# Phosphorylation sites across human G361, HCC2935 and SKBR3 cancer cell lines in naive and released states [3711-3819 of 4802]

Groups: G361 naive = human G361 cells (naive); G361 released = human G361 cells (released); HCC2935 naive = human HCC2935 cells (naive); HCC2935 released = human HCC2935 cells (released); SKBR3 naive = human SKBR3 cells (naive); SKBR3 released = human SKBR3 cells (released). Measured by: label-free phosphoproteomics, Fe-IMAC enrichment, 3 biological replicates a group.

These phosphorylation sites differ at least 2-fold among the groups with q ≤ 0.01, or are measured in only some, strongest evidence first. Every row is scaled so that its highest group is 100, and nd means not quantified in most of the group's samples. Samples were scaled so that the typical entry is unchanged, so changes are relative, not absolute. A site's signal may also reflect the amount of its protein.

Rho GTPase-activating protein 29 (ARHGAP29 S949) [Q52LW3]: G361 naive = nd, G361 released = nd, HCC2935 naive = 59, HCC2935 released = 37, SKBR3 naive = 100, SKBR3 released = 92; Rho guanine nucleotide exchange factor 26 (ARHGEF26 S80) [Q96DR7]: G361 naive = 53, G361 released = 41, HCC2935 naive = 77, HCC2935 released = 89, SKBR3 naive = 100, SKBR3 released = 82; Ubiquitin carboxyl-terminal hydrolase BAP1 (BAP1 S292) [Q92560]: G361 naive = nd, G361 released = nd, HCC2935 naive = 100, HCC2935 released = nd, SKBR3 naive = 48, SKBR3 released = 45; SWI/SNF-related matrix-associated actin-dependent regulator of chromatin subfamily A member 1 (SMARCA1 S116) [P28370]: G361 naive = 100, G361 released = 79, HCC2935 naive = 38, HCC2935 released = nd, SKBR3 naive = nd, SKBR3 released = nd; Apoptosis-inducing factor 1, mitochondrial (AIFM1 S266) [O95831]: G361 naive = 100, G361 released = 96, HCC2935 naive = 64, HCC2935 released = 65, SKBR3 naive = 40, SKBR3 released = 44; Uncharacterized protein C6orf132 (C6orf132 S449) [Q5T0Z8]: G361 naive = nd, G361 released = nd, HCC2935 naive = 100, HCC2935 released = nd, SKBR3 naive = 23, SKBR3 released = 41; Actin filament-associated protein 1 (AFAP1 S265) [Q8N556]: G361 naive = nd, G361 released = nd, HCC2935 naive = 100, HCC2935 released = nd, SKBR3 naive = nd, SKBR3 released = 40; Serine/arginine repetitive matrix protein 2 (SRRM2 S2684) [Q9UQ35]: G361 naive = 100, G361 released = 93, HCC2935 naive = 43, HCC2935 released = 40, SKBR3 naive = 52, SKBR3 released = 45; Serine/threonine-protein kinase DCLK1 (DCLK1 S305) [O15075]: G361 naive = 46, G361 released = 100, HCC2935 naive = nd, HCC2935 released = 25, SKBR3 naive = nd, SKBR3 released = nd; Spindlin-1 (SPIN1 S124) [Q9Y657]: G361 naive = nd, G361 released = 41, HCC2935 naive = 100, HCC2935 released = 80, SKBR3 naive = 84, SKBR3 released = 82; Constitutive coactivator of PPAR-gamma-like protein 1 (FAM120A S1023) [Q9NZB2]: G361 naive = 56, G361 released = 44, HCC2935 naive = 100, HCC2935 released = 91, SKBR3 naive = 85, SKBR3 released = 84; Histone-lysine N-methyltransferase 2B (KMT2B S1917) [Q9UMN6]: G361 naive = nd, G361 released = nd, HCC2935 naive = 48, HCC2935 released = 36, SKBR3 naive = 79, SKBR3 released = 100; Serine/threonine-protein kinase LMTK2 (LMTK2 S886) [Q8IWU2]: G361 naive = nd, G361 released = nd, HCC2935 naive = 100, HCC2935 released = 98, SKBR3 naive = 40, SKBR3 released = nd; Rho guanine nucleotide exchange factor 12 (ARHGEF12 S341) [Q9NZN5]: G361 naive = 38, G361 released = 39, HCC2935 naive = nd, HCC2935 released = 100, SKBR3 naive = 72, SKBR3 released = 51; Beta/gamma crystallin domain-containing protein 1 (CRYBG1 S483) [Q9Y4K1]: G361 naive = nd, G361 released = nd, HCC2935 naive = 100, HCC2935 released = nd, SKBR3 naive = 34, SKBR3 released = 53.
Serine/threonine-protein kinase MRCK alpha (CDC42BPA T992) [Q5VT25]: G361 naive = 100, G361 released = 99, HCC2935 naive = 48, HCC2935 released = nd, SKBR3 naive = 78, SKBR3 released = 53; Sphingomyelin phosphodiesterase 4 (SMPD4 S792) [Q9NXE4]: G361 naive = 100, G361 released = 81, HCC2935 naive = 49, HCC2935 released = 47, SKBR3 naive = 62, SKBR3 released = 53; Ribonucleoprotein PTB-binding 1 (RAVER1 S14) [Q8IY67]: G361 naive = 100, G361 released = 87, HCC2935 naive = 81, HCC2935 released = 82, SKBR3 naive = 49, SKBR3 released = 59; La-related protein 1 (LARP1 T376) [Q6PKG0]: G361 naive = 59, G361 released = 80, HCC2935 naive = 42, HCC2935 released = 35, SKBR3 naive = 98, SKBR3 released = 100; Nucleosome-remodeling factor subunit BPTF (BPTF S2098) [Q12830]: G361 naive = 54, G361 released = 51, HCC2935 naive = 42, HCC2935 released = nd, SKBR3 naive = 100, SKBR3 released = 85; Heterogeneous nuclear ribonucleoprotein A3 (HNRNPA3 S14) [P51991]: G361 naive = 44, G361 released = 37, HCC2935 naive = 100, HCC2935 released = nd, SKBR3 naive = 63, SKBR3 released = 52; Uncharacterized protein C6orf132 (C6orf132 S260) [Q5T0Z8]: G361 naive = nd, G361 released = nd, HCC2935 naive = 100, HCC2935 released = 77, SKBR3 naive = 46, SKBR3 released = 57; Paralemmin-3 (PALM3 S544) [A6NDB9]: G361 naive = 80, G361 released = 36, HCC2935 naive = 100, HCC2935 released = nd, SKBR3 naive = nd, SKBR3 released = nd; MKI67 FHA domain-interacting nucleolar phosphoprotein (NIFK T279) [Q9BYG3]: G361 naive = 56, G361 released = 59, HCC2935 naive = 49, HCC2935 released = 45, SKBR3 naive = 100, SKBR3 released = 92; Zinc finger protein 318 (ZNF318 S2101) [Q5VUA4]: G361 naive = 76, G361 released = 80, HCC2935 naive = 89, HCC2935 released = 100, SKBR3 naive = 48, SKBR3 released = 56; Syntaxin-4 (STX4 S117) [Q12846]: G361 naive = 100, G361 released = 91, HCC2935 naive = 48, HCC2935 released = 59, SKBR3 naive = nd, SKBR3 released = 39; Cyclin-dependent kinase inhibitor 1 (CDKN1A S130) [P38936]: G361 naive = 27, G361 released = 48, HCC2935 naive = 90, HCC2935 released = 100, SKBR3 naive = nd, SKBR3 released = nd; Ras-related protein Rab-8B (RAB8B S182) [Q92930]: G361 naive = 90, G361 released = 100, HCC2935 naive = nd, HCC2935 released = 37, SKBR3 naive = nd, SKBR3 released = nd; Unconventional myosin-Va (MYO5A S600) [Q9Y4I1]: G361 naive = 100, G361 released = 92, HCC2935 naive = 68, HCC2935 released = 82, SKBR3 naive = 46, SKBR3 released = 52; Nucleophosmin (NPM1 S137) [P06748]: G361 naive = 42, G361 released = 60, HCC2935 naive = 45, HCC2935 released = 35, SKBR3 naive = 76, SKBR3 released = 100.
Bromodomain-containing protein 2 (BRD2 S298) [P25440]: G361 naive = 94, G361 released = 100, HCC2935 naive = nd, HCC2935 released = 26, SKBR3 naive = 77, SKBR3 released = 79; DNA ligase 3 (LIG3 S210) [P49916]: G361 naive = 44, G361 released = 45, HCC2935 naive = 74, HCC2935 released = 62, SKBR3 naive = 79, SKBR3 released = 100; CD2-associated protein (CD2AP S582) [Q9Y5K6]: G361 naive = 100, G361 released = 63, HCC2935 naive = 99, HCC2935 released = 100, SKBR3 naive = 49, SKBR3 released = 48; RBBP8 N-terminal-like protein (RBBP8NL S487) [Q8NC74]: G361 naive = nd, G361 released = nd, HCC2935 naive = 61, HCC2935 released = 33, SKBR3 naive = 84, SKBR3 released = 100; Zinc finger CCCH domain-containing protein 18 (ZC3H18 S6) [Q86VM9]: G361 naive = 71, G361 released = 71, HCC2935 naive = 92, HCC2935 released = 100, SKBR3 naive = 49, SKBR3 released = 46; Large neutral amino acids transporter small subunit 1 (SLC7A5 S31) [Q01650]: G361 naive = 100, G361 released = nd, HCC2935 naive = 51, HCC2935 released = 44, SKBR3 naive = 53, SKBR3 released = 63; Run domain Beclin-1-interacting and cysteine-rich domain-containing protein (RUBCN S410) [Q92622]: G361 naive = 42, G361 released = 61, HCC2935 naive = 36, HCC2935 released = 39, SKBR3 naive = 100, SKBR3 released = 74; Serine/threonine-protein kinase Chk2 (CHEK2 S260) [O96017]: G361 naive = 47, G361 released = 50, HCC2935 naive = 88, HCC2935 released = 100, SKBR3 naive = 56, SKBR3 released = 46; SH2 domain-containing protein 4A (SH2D4A S315) [Q9H788]: G361 naive = nd, G361 released = nd, HCC2935 naive = 39, HCC2935 released = 41, SKBR3 naive = 98, SKBR3 released = 100; Nuclear receptor corepressor 1 (NCOR1 S2120) [O75376]: G361 naive = nd, G361 released = 41, HCC2935 naive = 100, HCC2935 released = 98, SKBR3 naive = 47, SKBR3 released = 52; Calcium/calmodulin-dependent protein kinase kinase 1 (CAMKK1 S458) [Q8N5S9]: G361 naive = nd, G361 released = nd, HCC2935 naive = nd, HCC2935 released = nd, SKBR3 naive = 45, SKBR3 released = 100; Prelamin-A/C (LMNA T3) [P02545]: G361 naive = 38, G361 released = 52, HCC2935 naive = 100, HCC2935 released = 78, SKBR3 naive = 57, SKBR3 released = 54; Serine/threonine-protein kinase B-raf (BRAF S446) [P15056]: G361 naive = 38, G361 released = 46, HCC2935 naive = 81, HCC2935 released = 63, SKBR3 naive = 100, SKBR3 released = 72; Rac GTPase-activating protein 1 (RACGAP1 S628) [Q9H0H5]: G361 naive = nd, G361 released = nd, HCC2935 naive = 43, HCC2935 released = nd, SKBR3 naive = 100, SKBR3 released = nd; Transcriptional repressor p66-alpha (GATAD2A S546) [Q86YP4]: G361 naive = 48, G361 released = nd, HCC2935 naive = nd, HCC2935 released = 37, SKBR3 naive = nd, SKBR3 released = 100.
Zinc finger CCCH domain-containing protein 14 (ZC3H14 S620) [Q6PJT7]: G361 naive = 35, G361 released = 38, HCC2935 naive = 85, HCC2935 released = 70, SKBR3 naive = 54, SKBR3 released = 100; Nucleolar and spindle-associated protein 1 (NUSAP1 S352) [Q9BXS6]: G361 naive = nd, G361 released = nd, HCC2935 naive = 45, HCC2935 released = 42, SKBR3 naive = 100, SKBR3 released = 95; Small COPII coat GTPase SAR1A (SAR1A T139) [Q9NR31]: G361 naive = 97, G361 released = 100, HCC2935 naive = 50, HCC2935 released = 48, SKBR3 naive = 96, SKBR3 released = 87; Sodium channel and clathrin linker 1 (SCLT1 S681) [Q96NL6]: G361 naive = 43, G361 released = 53, HCC2935 naive = 67, HCC2935 released = 100, SKBR3 naive = nd, SKBR3 released = 94; Thyroid hormone receptor-associated protein 3 (THRAP3 S379) [Q9Y2W1]: G361 naive = 98, G361 released = 100, HCC2935 naive = 45, HCC2935 released = 61, SKBR3 naive = 100, SKBR3 released = 84; E3 ubiquitin-protein ligase MYCBP2 (MYCBP2 T2683) [O75592]: G361 naive = nd, G361 released = nd, HCC2935 naive = 35, HCC2935 released = nd, SKBR3 naive = 100, SKBR3 released = nd; Zinc finger protein 106 (ZNF106 S864) [Q9H2Y7]: G361 naive = nd, G361 released = 100, HCC2935 naive = 41, HCC2935 released = 47, SKBR3 naive = 54, SKBR3 released = 64; Proliferation marker protein Ki-67 (MKI67 T2406) [P46013]: G361 naive = nd, G361 released = nd, HCC2935 naive = 77, HCC2935 released = 44, SKBR3 naive = 100, SKBR3 released = 88; Serine/arginine repetitive matrix protein 2 (SRRM2 S1762 and/or S1764) [Q9UQ35]: G361 naive = 69, G361 released = 100, HCC2935 naive = 51, HCC2935 released = 35, SKBR3 naive = 42, SKBR3 released = 36; Adenomatous polyposis coli protein (APC S2449) [P25054]: G361 naive = 46, G361 released = 44, HCC2935 naive = nd, HCC2935 released = nd, SKBR3 naive = 100, SKBR3 released = 95; ETS-related transcription factor Elf-4 (ELF4 S188) [Q99607]: G361 naive = 58, G361 released = 51, HCC2935 naive = 39, HCC2935 released = 51, SKBR3 naive = 100, SKBR3 released = 83; Eukaryotic translation initiation factor 5 (EIF5 S229) [P55010]: G361 naive = 100, G361 released = 89, HCC2935 naive = nd, HCC2935 released = nd, SKBR3 naive = 44, SKBR3 released = 50; Golgi reassembly-stacking protein 2 (GORASP2 T415) [Q9H8Y8]: G361 naive = nd, G361 released = nd, HCC2935 naive = 100, HCC2935 released = 73, SKBR3 naive = 54, SKBR3 released = 63; Serine/arginine-rich splicing factor 5 (SRSF5 S250) [Q13243]: G361 naive = 53, G361 released = 100, HCC2935 naive = nd, HCC2935 released = 40, SKBR3 naive = nd, SKBR3 released = 41; Proline-, glutamic acid- and leucine-rich protein 1 (PELP1 S481) [Q8IZL8]: G361 naive = 95, G361 released = 100, HCC2935 naive = 52, HCC2935 released = 42, SKBR3 naive = 56, SKBR3 released = 77.
Serine/arginine repetitive matrix protein 1 (SRRM1 S694) [Q8IYB3]: G361 naive = 80, G361 released = 100, HCC2935 naive = 36, HCC2935 released = 49, SKBR3 naive = 48, SKBR3 released = nd; Ubiquitin carboxyl-terminal hydrolase 19 (USP19 S244) [O94966]: G361 naive = nd, G361 released = 100, HCC2935 naive = nd, HCC2935 released = nd, SKBR3 naive = 41, SKBR3 released = 43; Chromosome alignment-maintaining phosphoprotein 1 (CHAMP1 S416) [Q96JM3]: G361 naive = 49, G361 released = 51, HCC2935 naive = 53, HCC2935 released = 47, SKBR3 naive = 79, SKBR3 released = 100; Myristoylated alanine-rich C-kinase substrate (MARCKS S118) [P29966]: G361 naive = nd, G361 released = 63, HCC2935 naive = 100, HCC2935 released = 91, SKBR3 naive = 52, SKBR3 released = 42; DNA topoisomerase 2-beta (TOP2B S1581) [Q02880]: G361 naive = 100, G361 released = 89, HCC2935 naive = nd, HCC2935 released = nd, SKBR3 naive = 38, SKBR3 released = 47; Little elongation complex subunit 1 (ICE1 S925) [Q9Y2F5]: G361 naive = 83, G361 released = 69, HCC2935 naive = 92, HCC2935 released = 100, SKBR3 naive = 43, SKBR3 released = nd; Sterile alpha motif domain-containing protein 1 (SAMD1 T107) [Q6SPF0]: G361 naive = 100, G361 released = 89, HCC2935 naive = 36, HCC2935 released = nd, SKBR3 naive = nd, SKBR3 released = 64; RING1 and YY1-binding protein (RYBP S99) [Q8N488]: G361 naive = 77, G361 released = 100, HCC2935 naive = 37, HCC2935 released = nd, SKBR3 naive = 65, SKBR3 released = 83; MARCKS-related protein (MARCKSL1 S93) [P49006]: G361 naive = 100, G361 released = 38, HCC2935 naive = nd, HCC2935 released = nd, SKBR3 naive = 47, SKBR3 released = 68; MYND-type zinc finger-containing chromatin reader ZMYND8 (ZMYND8 S425) [Q9ULU4]: G361 naive = 100, G361 released = 90, HCC2935 naive = 51, HCC2935 released = 59, SKBR3 naive = 89, SKBR3 released = 48; RNA-binding protein 34 (RBM34 S28) [P42696]: G361 naive = 100, G361 released = 81, HCC2935 naive = nd, HCC2935 released = nd, SKBR3 naive = 47, SKBR3 released = 64; Pre-B-cell leukemia transcription factor 2 (PBX2 S330) [P40425]: G361 naive = 100, G361 released = 95, HCC2935 naive = 53, HCC2935 released = 40, SKBR3 naive = nd, SKBR3 released = nd; Probable RNA-binding protein 23 (RBM23 S140) [Q86U06]: G361 naive = 100, G361 released = nd, HCC2935 naive = 45, HCC2935 released = nd, SKBR3 naive = 41, SKBR3 released = nd; G2 and S phase-expressed protein 1 (GTSE1 S480) [Q9NYZ3]: G361 naive = nd, G361 released = nd, HCC2935 naive = 100, HCC2935 released = 68, SKBR3 naive = 40, SKBR3 released = 47; Microtubule-associated protein 4 (MAP4 S1151) [P27816]: G361 naive = 100, G361 released = nd, HCC2935 naive = nd, HCC2935 released = nd, SKBR3 naive = 38, SKBR3 released = nd.
Forkhead box protein P1 (FOXP1 S83) [Q9H334]: G361 naive = 83, G361 released = 41, HCC2935 naive = nd, HCC2935 released = 100, SKBR3 naive = nd, SKBR3 released = nd; SAFB-like transcription modulator (SLTM S550) [Q9NWH9]: G361 naive = 100, G361 released = 89, HCC2935 naive = nd, HCC2935 released = nd, SKBR3 naive = 71, SKBR3 released = 38; Oxysterol-binding protein 1 (OSBP S238) [P22059]: G361 naive = 43, G361 released = 45, HCC2935 naive = 40, HCC2935 released = nd, SKBR3 naive = 100, SKBR3 released = 82; Sister chromatid cohesion protein PDS5 homolog B (PDS5B T1301) [Q9NTI5]: G361 naive = 83, G361 released = 97, HCC2935 naive = 43, HCC2935 released = 64, SKBR3 naive = 100, SKBR3 released = 99; Epidermal growth factor receptor (EGFR S1166) [P00533]: G361 naive = nd, G361 released = nd, HCC2935 naive = 36, HCC2935 released = 42, SKBR3 naive = 100, SKBR3 released = 93; Chromodomain-helicase-DNA-binding protein 8 (CHD8 S2046) [Q9HCK8]: G361 naive = 59, G361 released = 45, HCC2935 naive = 78, HCC2935 released = 100, SKBR3 naive = 97, SKBR3 released = 85; SRSF protein kinase 2 (SRPK2 S10) [P78362]: G361 naive = 38, G361 released = 100, HCC2935 naive = nd, HCC2935 released = nd, SKBR3 naive = nd, SKBR3 released = nd; Tyrosine-protein kinase BAZ1B (BAZ1B S204) [Q9UIG0]: G361 naive = 42, G361 released = 39, HCC2935 naive = 58, HCC2935 released = nd, SKBR3 naive = 100, SKBR3 released = nd; Splicing factor, arginine/serine-rich 19 (SCAF1 S929) [Q9H7N4]: G361 naive = nd, G361 released = nd, HCC2935 naive = nd, HCC2935 released = nd, SKBR3 naive = 100, SKBR3 released = 44; 17S U2 SnRNP complex component HTATSF1 (HTATSF1 S714) [O43719]: G361 naive = 36, G361 released = nd, HCC2935 naive = 100, HCC2935 released = nd, SKBR3 naive = 72, SKBR3 released = nd; TOM1-like protein 1 (TOM1L1 S321) [O75674]: G361 naive = 47, G361 released = 55, HCC2935 naive = 100, HCC2935 released = 84, SKBR3 naive = 39, SKBR3 released = 42; Leucine-rich repeat and WD repeat-containing protein 1 (LRWD1 S243) [Q9UFC0]: G361 naive = 59, G361 released = 49, HCC2935 naive = 69, HCC2935 released = 53, SKBR3 naive = 100, SKBR3 released = 99; Son of sevenless homolog 1 (SOS1 S1134) [Q07889]: G361 naive = 56, G361 released = 44, HCC2935 naive = 48, HCC2935 released = nd, SKBR3 naive = 100, SKBR3 released = 66; EF-hand domain-containing protein D2 (EFHD2 S74) [Q96C19]: G361 naive = 87, G361 released = 82, HCC2935 naive = 100, HCC2935 released = 88, SKBR3 naive = 49, SKBR3 released = 45; Regulation of nuclear pre-mRNA domain-containing protein 2 (RPRD2 S1099) [Q5VT52]: G361 naive = nd, G361 released = nd, HCC2935 naive = 39, HCC2935 released = 55, SKBR3 naive = 79, SKBR3 released = 100.
Zinc finger protein 106 (ZNF106 S861) [Q9H2Y7]: G361 naive = 99, G361 released = 100, HCC2935 naive = 51, HCC2935 released = 49, SKBR3 naive = 57, SKBR3 released = 79; Rho GTPase-activating protein 29 (ARHGAP29 S552) [Q52LW3]: G361 naive = nd, G361 released = nd, HCC2935 naive = 58, HCC2935 released = 38, SKBR3 naive = 99, SKBR3 released = 100; DDB1- and CUL4-associated factor 8 (DCAF8 S27) [Q5TAQ9]: G361 naive = 100, G361 released = 78, HCC2935 naive = 43, HCC2935 released = 46, SKBR3 naive = 96, SKBR3 released = 89; SH3 and PX domain-containing protein 2A (SH3PXD2A S1002) [Q5TCZ1]: G361 naive = 100, G361 released = 88, HCC2935 naive = 39, HCC2935 released = nd, SKBR3 naive = nd, SKBR3 released = nd; Hepatoma-derived growth factor-related protein 2 (HDGFL2 S664) [Q7Z4V5]: G361 naive = 39, G361 released = 49, HCC2935 naive = 100, HCC2935 released = 79, SKBR3 naive = 39, SKBR3 released = 39; Peptidyl-prolyl cis-trans isomerase G (PPIG S397) [Q13427]: G361 naive = 92, G361 released = 100, HCC2935 naive = 86, HCC2935 released = 72, SKBR3 naive = 65, SKBR3 released = 39; Synaptojanin-1 (SYNJ1 T1220) [O43426]: G361 naive = 84, G361 released = 87, HCC2935 naive = 52, HCC2935 released = 38, SKBR3 naive = 94, SKBR3 released = 100; Inner centromere protein (INCENP S263) [Q9NQS7]: G361 naive = 50, G361 released = 53, HCC2935 naive = 100, HCC2935 released = 73, SKBR3 naive = 76, SKBR3 released = 87; Carboxyl-terminal PDZ ligand of neuronal nitric oxide synthase protein (NOS1AP T264) [O75052]: G361 naive = nd, G361 released = nd, HCC2935 naive = 100, HCC2935 released = 92, SKBR3 naive = nd, SKBR3 released = 37; Lipolysis-stimulated lipoprotein receptor (LSR T501) [Q86X29]: G361 naive = nd, G361 released = nd, HCC2935 naive = 27, HCC2935 released = 57, SKBR3 naive = 59, SKBR3 released = 100; Signal transducer and activator of transcription 3 (STAT3 S727) [P40763]: G361 naive = 41, G361 released = 37, HCC2935 naive = 71, HCC2935 released = 39, SKBR3 naive = 100, SKBR3 released = 97; Survival of motor neuron-related-splicing factor 30 (SMNDC1 S201) [O75940]: G361 naive = 38, G361 released = nd, HCC2935 naive = 73, HCC2935 released = nd, SKBR3 naive = 100, SKBR3 released = nd; Trimethylguanosine synthase (TGS1 S154) [Q96RS0]: G361 naive = 78, G361 released = 100, HCC2935 naive = nd, HCC2935 released = nd, SKBR3 naive = 38, SKBR3 released = nd; Kinesin light chain 1 (KLC1 S524) [Q07866]: G361 naive = 100, G361 released = 73, HCC2935 naive = 99, HCC2935 released = 42, SKBR3 naive = 41, SKBR3 released = 60; CRACD-like protein (CRACDL S92) [Q6NV74]: G361 naive = nd, G361 released = nd, HCC2935 naive = 31, HCC2935 released = 59, SKBR3 naive = 100, SKBR3 released = 96.
Growth factor receptor-bound protein 7 (GRB7 S361) [Q14451]: G361 naive = nd, G361 released = nd, HCC2935 naive = 41, HCC2935 released = nd, SKBR3 naive = 100, SKBR3 released = 98; Tight junction protein ZO-3 (TJP3 S371) [O95049]: G361 naive = nd, G361 released = nd, HCC2935 naive = 83, HCC2935 released = 100, SKBR3 naive = 44, SKBR3 released = 37; Protein phosphatase Slingshot homolog 2 (SSH2 S36) [Q76I76]: G361 naive = nd, G361 released = nd, HCC2935 naive = 38, HCC2935 released = nd, SKBR3 naive = 100, SKBR3 released = nd; Mitogen-activated protein kinase kinase kinase kinase 4 (MAP4K4 S710) [O95819]: G361 naive = 39, G361 released = 41, HCC2935 naive = 100, HCC2935 released = 97, SKBR3 naive = nd, SKBR3 released = nd.